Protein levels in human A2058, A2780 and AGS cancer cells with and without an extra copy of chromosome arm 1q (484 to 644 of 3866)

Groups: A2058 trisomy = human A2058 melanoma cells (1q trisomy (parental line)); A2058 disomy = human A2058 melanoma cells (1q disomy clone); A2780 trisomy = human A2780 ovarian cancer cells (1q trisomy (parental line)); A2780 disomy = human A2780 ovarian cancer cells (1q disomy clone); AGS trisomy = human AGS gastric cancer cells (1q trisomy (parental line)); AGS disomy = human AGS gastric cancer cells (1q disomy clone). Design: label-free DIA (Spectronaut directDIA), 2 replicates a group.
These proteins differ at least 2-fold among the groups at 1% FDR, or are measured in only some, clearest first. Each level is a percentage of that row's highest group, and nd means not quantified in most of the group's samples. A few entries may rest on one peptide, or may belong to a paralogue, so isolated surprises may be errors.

symbol	protein	A2058 trisomy	A2058 disomy	A2780 trisomy	A2780 disomy	AGS trisomy	AGS disomy
SLC6A15	Sodium-dependent neutral amino acid transporter B(0)AT2	100	47	8	56	nd	nd
TARS2	Threonine--tRNA ligase, mitochondrial	30	18	100	72	41	21
GGACT	Gamma-glutamylaminecyclotransferase	100	61	39	47	6	8
LGALS1	Galectin-1	57	100	18	21	52	81
FABP7	Fatty acid-binding protein, brain	11	3	nd	100	nd	nd
CNP	2',3'-cyclic-nucleotide 3'-phosphodiesterase	100	60	21	19	25	24
TTMP	TPA-induced transmembrane protein	13	6	nd	nd	69	100
RPS6KA4	Ribosomal protein S6 kinase alpha-4	21	15	18	18	100	84
TIGAR	Fructose-2,6-bisphosphatase TIGAR	25	21	59	61	80	100
S100A10	Protein S100-A10	18	9	10	3	92	100
RALGAPA2	Ral GTPase-activating protein subunit alpha-2	16	16	11	14	100	50
EML2	Echinoderm microtubule-associated protein-like 2	33	38	21	27	100	79
PEDS1	Plasmanylethanolamine desaturase 1	53	66	12	21	87	100
THBS2	Thrombospondin-2	100	78	25	13	21	28
S100A14	Protein S100-A14	23	2	6	8	100	43
SUOX	Sulfite oxidase, mitochondrial	37	31	49	100	15	20
ITPKC	Inositol-trisphosphate 3-kinase C	13	8	18	14	77	100
MRM1	rRNA methyltransferase 1, mitochondrial	69	12	95	100	80	94
MAPK13	Mitogen-activated protein kinase 13	65	71	4	32	100	85
C1GALT1	Glycoprotein-N-acetylgalactosamine 3-beta-galactosyltransferase 1	29	27	19	25	100	66
GSTM2	Glutathione S-transferase Mu 2	17	21	100	79	12	18
ISG20	Interferon-stimulated gene 20 kDa protein	22	38	nd	1	40	100
CAPN1	Calpain-1 catalytic subunit	24	24	21	37	97	100
POF1B	Protein POF1B	13	15	8	23	100	16
MRTFA	Myocardin-related transcription factor A	21	18	66	43	84	100
CYP2R1	Vitamin D 25-hydroxylase	30	100	11	12	34	56
OCLN	Occludin	23	17	65	100	72	60
PLOD3	Multifunctional procollagen lysine hydroxylase and glycosyltransferase LH3	100	74	20	26	39	61
ARRDC1	Arrestin domain-containing protein 1	20	18	36	54	100	83
MLKL	Mixed lineage kinase domain-like protein	57	100	13	6	79	73
TREX1	Three-prime repair exonuclease 1	5	8	nd	100	nd	nd
ZC3HAV1L	Zinc finger CCCH-type antiviral protein 1-like	61	48	87	100	17	18
PURB	Transcriptional regulator protein Pur-beta	71	100	20	20	34	34
PALS2	Protein PALS2	80	95	100	75	17	24
PLA2G15	Lysosomal phospholipase A and acyltransferase	36	31	16	32	74	100
MAP1LC3B2/MAP1LC3B	Microtubule-associated protein 1 light chain 3 beta 2	51	52	78	100	19	39
TTC28	Tetratricopeptide repeat protein 28	55	48	100	100	36	6
PTPRJ	Receptor-type tyrosine-protein phosphatase eta	100	74	12	14	18	42
ACTN1	Alpha-actinin-1	41	57	18	22	91	100
CAPN5	Calpain-5	100	81	21	33	7	23
SLC3A2	Amino acid transporter heavy chain SLC3A2	100	87	30	20	69	89
LRIF1	Ligand-dependent nuclear receptor-interacting factor 1	39	46	24	20	100	99
COBL	Protein cordon-bleu	nd	14	nd	6	97	100
PTX3	Pentraxin-related protein PTX3	29	77	2	100	19	31
CTSB	Cathepsin B	46	57	20	28	69	100
NAGK	N-acetyl-D-glucosamine kinase	70	70	20	27	100	93
LYZ	Lysozyme C	1	nd	5	nd	100	9
PDIA5	Protein disulfide-isomerase A5	19	39	18	23	71	100
AMDHD2	N-acetylglucosamine-6-phosphate deacetylase	100	82	23	35	16	24
EP300	Histone acetyltransferase p300	38	43	97	100	nd	7
ARHGEF39	Rho guanine nucleotide exchange factor 39	13	nd	100	75	38	29
CBLC	E3 ubiquitin-protein ligase CBL-C	nd	33	5	nd	100	56
FHL2	Four and a half LIM domains protein 2	25	86	12	9	68	100
EHD3	EH domain-containing protein 3	38	62	22	23	87	100
CAST	Calpastatin	40	49	20	22	90	100
UNC93B1	Protein unc-93 homolog B1	56	100	10	16	50	51
B3GNT3	N-acetyllactosaminide beta-1,3-N-acetylglucosaminyltransferase 3	23	17	32	7	80	100
GALNT4	Polypeptide N-acetylgalactosaminyltransferase 4	18	31	53	100	30	26
SERPINB9	Serpin B9	51	100	9	20	23	35
ARG2	Arginase-2, mitochondrial	100	26	6	9	45	61
PRKD2	Serine/threonine-protein kinase D2	18	18	19	23	100	97
SCARB2	Lysosome membrane protein 2	100	76	22	29	80	80
EMB	Embigin	34	53	8	5	100	99
DSTN	Destrin	36	33	21	22	100	100
PM20D2	Xaa-Arg dipeptidase	28	18	100	99	54	78
DHX40	Probable ATP-dependent RNA helicase DHX40	50	50	94	100	22	17
SERPINA3	Alpha-1-antichymotrypsin	45	100	5	nd	nd	4
FLNC	Filamin-C	12	37	77	100	19	24
TPMT	Thiopurine S-methyltransferase	100	67	21	20	88	67
TNS3	Tensin-3	40	100	9	6	55	67
SLC38A2	Sodium-coupled neutral amino acid symporter 2	22	50	21	100	13	16
PSMB10	Proteasome subunit beta type-10	30	100	11	19	70	55
ARSB	Arylsulfatase B	42	26	94	100	25	17
GMPR	GMP reductase 1	100	52	10	5	74	83
CTSC	Dipeptidyl peptidase 1	100	71	26	17	29	23
SELENBP1	Methanethiol oxidase	100	54	6	9	7	6
ACO1	Cytoplasmic aconitate hydratase	33	100	22	21	70	82
AHNAK2	Protein AHNAK2	18	19	15	21	100	83
ANPEP	Aminopeptidase N	28	100	11	11	15	20
CEP78	Centrosomal protein of 78 kDa	27	15	86	100	33	31
OXCT1	Succinyl-CoA:3-ketoacid coenzyme A transferase 1, mitochondrial	100	49	39	60	22	27
MAGEA4	Melanoma-associated antigen 4	26	100	4	10	10	8
FAM83H	Protein FAM83H	57	70	18	39	100	93
SLC35D2	Nucleotide sugar transporter SLC35D2	42	33	17	12	87	100
HMOX1	Heme oxygenase 1	12	18	13	26	87	100
LAMB1	Laminin subunit beta-1	100	74	6	62	91	90
ARAP1	Arf-GAP with Rho-GAP domain, ANK repeat and PH domain-containing protein 1	64	100	22	29	66	89
FIGN	Fidgetin	25	nd	60	100	nd	6
CA13	Carbonic anhydrase 13	5	22	nd	nd	100	72
FAM107B	Protein FAM107B	52	63	12	20	100	74
CALCOCO1	Calcium-binding and coiled-coil domain-containing protein 1	15	19	12	20	44	100
CDC42BPA	Serine/threonine-protein kinase MRCK alpha	44	31	32	19	100	78
SALL4	Sal-like protein 4	3	11	100	32	nd	40
LRCH1	Leucine-rich repeat and calponin homology domain-containing protein 1	48	43	22	22	87	100
IRF3	Interferon regulatory factor 3	24	21	38	43	100	89
CAP2	Adenylyl cyclase-associated protein 2	32	30	100	98	19	22
PCYOX1L	Prenylcysteine oxidase 1-like	62	66	71	100	11	20
MSN	Moesin	67	100	22	25	56	46
MAP2K3	Dual specificity mitogen-activated protein kinase kinase 3	54	59	21	23	84	100
MYL6	Myosin light polypeptide 6	48	63	23	23	98	100
WIPF1	WAS/WASL-interacting protein family member 1	38	100	7	3	nd	nd
CUL7	Cullin-7	40	52	92	100	19	20
PRKAR1A	cAMP-dependent protein kinase type I-alpha regulatory subunit	100	95	48	54	25	21
PATJ	InaD-like protein	6	2	31	45	90	100
PLD1	Phospholipase D1	80	100	2	12	nd	nd
ZNF618	Zinc finger protein 618	31	10	72	62	100	52
RBM38	RNA-binding protein 38	24	14	43	37	81	100
OSBPL3	Oxysterol-binding protein-related protein 3	22	28	28	29	76	100
DNAJB2	DnaJ homolog subfamily B member 2	20	26	25	26	67	100
TP53I3	Quinone oxidoreductase PIG3	21	22	52	85	96	100
GPX3	Glutathione peroxidase 3	19	100	nd	8	30	36
IQCB1	IQ calmodulin-binding motif-containing protein 1	13	30	92	100	46	28
TGFBR2	TGF-beta receptor type-2	10	100	7	nd	11	10
PDXK	Pyridoxal kinase	27	26	16	16	99	100
RBPMS2	RNA-binding protein with multiple splicing 2	30	10	44	100	54	nd
DSG2	Desmoglein-2	27	37	19	15	71	100
PBK	Lymphokine-activated killer T-cell-originated protein kinase	100	76	65	51	25	23
SLC67A1	Solute carrier family 67 member A1	93	100	11	14	48	87
SAPCD2	Suppressor APC domain-containing protein 2	25	18	100	88	99	72
EPB41L3	Band 4.1-like protein 3	97	100	22	29	32	39
SPHK1	Sphingosine kinase 1	100	91	36	51	13	12
GRAMD1A	Protein Aster-A	23	21	18	16	100	76
CDH17	Cadherin-17	21	18	8	22	100	27
NEU1	Sialidase-1	72	61	60	100	19	19
ATOX1	Copper transport protein ATOX1	100	54	19	28	14	18
CLMN	Calmin	91	74	8	nd	100	44
HMGB3	High mobility group protein B3	26	21	79	60	100	92
FOSL2	Fos-related antigen 2	15	91	nd	13	85	100
ENC1	Ectoderm-neural cortex protein 1	11	10	47	37	100	95
PRKAG2	5'-AMP-activated protein kinase subunit gamma-2	4	19	72	100	37	50
PHLPP1	PH domain leucine-rich repeat-containing protein phosphatase 1	100	64	29	29	25	13
ID1	DNA-binding protein inhibitor ID-1	15	42	68	62	100	99
CDCP1	CUB domain-containing protein 1	22	9	nd	66	79	100
PDCD4	Programmed cell death protein 4	85	54	100	57	31	21
CISD1	CDGSH iron-sulfur domain-containing protein 1	42	100	21	28	16	31
CYP11B2	Cytochrome P450 11B2, mitochondrial	30	15	100	83	63	55
HELLS	Lymphoid-specific helicase	25	20	100	78	63	63
SLC5A3	Sodium/myo-inositol cotransporter	69	100	31	21	13	19
CSRP2	Cysteine and glycine-rich protein 2	100	76	73	99	14	14
COL17A1	Collagen alpha-1(XVII) chain	nd	7	nd	nd	31	100
TCF12	Transcription factor 12	41	44	100	64	15	19
SLC12A4	Solute carrier family 12 member 4	20	30	31	35	85	100
OXLD1	Oxidoreductase-like domain-containing protein 1	29	24	80	100	22	13
FKBP14	Peptidyl-prolyl cis-trans isomerase FKBP14	73	56	79	100	8	17
PLA2G4A	Cytosolic phospholipase A2	100	96	40	18	37	23
MICALL1	MICAL-like protein 1	53	46	18	24	64	100
IGSF8	Immunoglobulin superfamily member 8	100	50	18	15	33	31
ASB3	Ankyrin repeat and SOCS box protein 3	35	29	100	91	18	15
NID1	Nidogen-1	100	50	18	19	nd	12
INPP4B	Inositol polyphosphate 4-phosphatase type II	100	41	41	43	25	13
MAP4K4	Mitogen-activated protein kinase kinase kinase kinase 4	38	100	24	31	88	97
TTC9	Tetratricopeptide repeat protein 9A	nd	nd	7	16	95	100
SGPL1	Sphingosine-1-phosphate lyase 1	11	18	15	11	88	100
COTL1	Coactosin-like protein	100	76	22	69	66	65
ARRB1	Beta-arrestin-1	89	88	18	23	91	100
OPTN	Optineurin	27	29	15	34	72	100
TFB2M	Dimethyladenosine transferase 2, mitochondrial	100	65	74	50	32	22
AKR1B1	Aldo-keto reductase family 1 member B1	23	100	19	22	23	30
NMI	N-myc-interactor	61	100	20	7	19	8
CEBPB	CCAAT/enhancer-binding protein beta	25	100	21	12	20	23
PTP4A1	Protein tyrosine phosphatase type IVA 1	100	59	16	15	36	46